**Human stem cell-derived induced neurons at day 12: wild type and FAM134A/FAM134C double knockout, with and without FAM134C-GFP re-expression**

Human H9 embryonic stem cells were converted into induced neurons and harvested at day 12 of differentiation. FAM134A (RETREG2) and FAM134C (RETREG3) are membrane-embedded ER-phagy receptors that bind LC3/GABARAP proteins to deliver pieces of the endoplasmic reticulum to autophagosomes for lysosomal degradation. Wild-type and FAM134A/FAM134C double-knockout cells were compared with and without re-expression of GFP-tagged FAM134C, to test whether restoring one receptor reverses the effects of losing both.

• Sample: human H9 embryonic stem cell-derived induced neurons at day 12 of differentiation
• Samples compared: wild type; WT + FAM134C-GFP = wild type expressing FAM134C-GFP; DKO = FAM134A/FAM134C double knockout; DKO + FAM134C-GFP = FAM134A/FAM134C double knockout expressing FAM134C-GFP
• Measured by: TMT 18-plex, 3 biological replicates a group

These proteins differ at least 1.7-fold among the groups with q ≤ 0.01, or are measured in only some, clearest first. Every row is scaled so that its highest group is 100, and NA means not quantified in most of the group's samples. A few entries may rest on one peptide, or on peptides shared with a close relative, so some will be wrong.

• RETREG3, Reticulophagy regulator 3 | wild type = 53, WT + FAM134C-GFP = 100, DKO = 6, DKO + FAM134C-GFP = 69
• CRYZ, Quinone oxidoreductase | wild type = 100, WT + FAM134C-GFP = 100, DKO = 9, DKO + FAM134C-GFP = 7
• RETREG2, Reticulophagy regulator 2 | wild type = 100, WT + FAM134C-GFP = 87, DKO = 9, DKO + FAM134C-GFP = 8
• LIPA, Lysosomal acid lipase/cholesteryl ester hydrolase | wild type = 100, WT + FAM134C-GFP = 89, DKO = 16, DKO + FAM134C-GFP = 14
• REEP3, Receptor expression-enhancing protein 3 | wild type = 97, WT + FAM134C-GFP = 100, DKO = 37, DKO + FAM134C-GFP = 84
• PRAF2, PRA1 family protein 2 | wild type = 44, WT + FAM134C-GFP = 51, DKO = 100, DKO + FAM134C-GFP = 80
• SV2B, Synaptic vesicle glycoprotein 2B | wild type = 84, WT + FAM134C-GFP = 100, DKO = 69, DKO + FAM134C-GFP = 52
• DCC, Netrin receptor DCC | wild type = 85, WT + FAM134C-GFP = 100, DKO = 62, DKO + FAM134C-GFP = 51
• CRABP1, Cellular retinoic acid-binding protein 1 | wild type = 100, WT + FAM134C-GFP = 62, DKO = 51, DKO + FAM134C-GFP = 96
• REEP2, Receptor expression-enhancing protein 2 | wild type = 94, WT + FAM134C-GFP = 100, DKO = 55, DKO + FAM134C-GFP = 83
• TMSB10, Thymosin beta-10 | wild type = 40, WT + FAM134C-GFP = 95, DKO = 72, DKO + FAM134C-GFP = 100
• PCLAF, PCNA-associated factor | wild type = 70, WT + FAM134C-GFP = 55, DKO = 84, DKO + FAM134C-GFP = 100
• CALM1, CALM_HUMAN Calmodulin | wild type = 49, WT + FAM134C-GFP = 56, DKO = 73, DKO + FAM134C-GFP = 100
• CKS1B, Cyclin-dependent kinases regulatory subunit 1 | wild type = 100, WT + FAM134C-GFP = 51, DKO = 85, DKO + FAM134C-GFP = 93
• ELOVL6, Very long chain fatty acid elongase 6 | wild type = 95, WT + FAM134C-GFP = 80, DKO = 100, DKO + FAM134C-GFP = 51
• PLGRKT, Plasminogen receptor (KT) | wild type = 100, WT + FAM134C-GFP = 84, DKO = 74, DKO + FAM134C-GFP = 57
• CSNK2A2, Casein kinase II subunit alpha' | wild type = 100, WT + FAM134C-GFP = 69, DKO = 57, DKO + FAM134C-GFP = 55
• ACTG1, K7EM38_HUMAN Actin, cytoplasmic 2, N-terminally processed | wild type = 96, WT + FAM134C-GFP = 100, DKO = 55, DKO + FAM134C-GFP = 80

RETREG3 (FAM134C) is strongly reduced in the double knockout and comes back with the GFP construct, while RETREG2 (FAM134A) stays low in both knockout groups, as the design predicts. The ER-shaping proteins REEP3 and REEP2 are lower in the double knockout and largely restored by FAM134C-GFP. CRYZ and LIPA are low in both knockout groups regardless of rescue, so they likely reflect a feature of the edited clone rather than ER-phagy.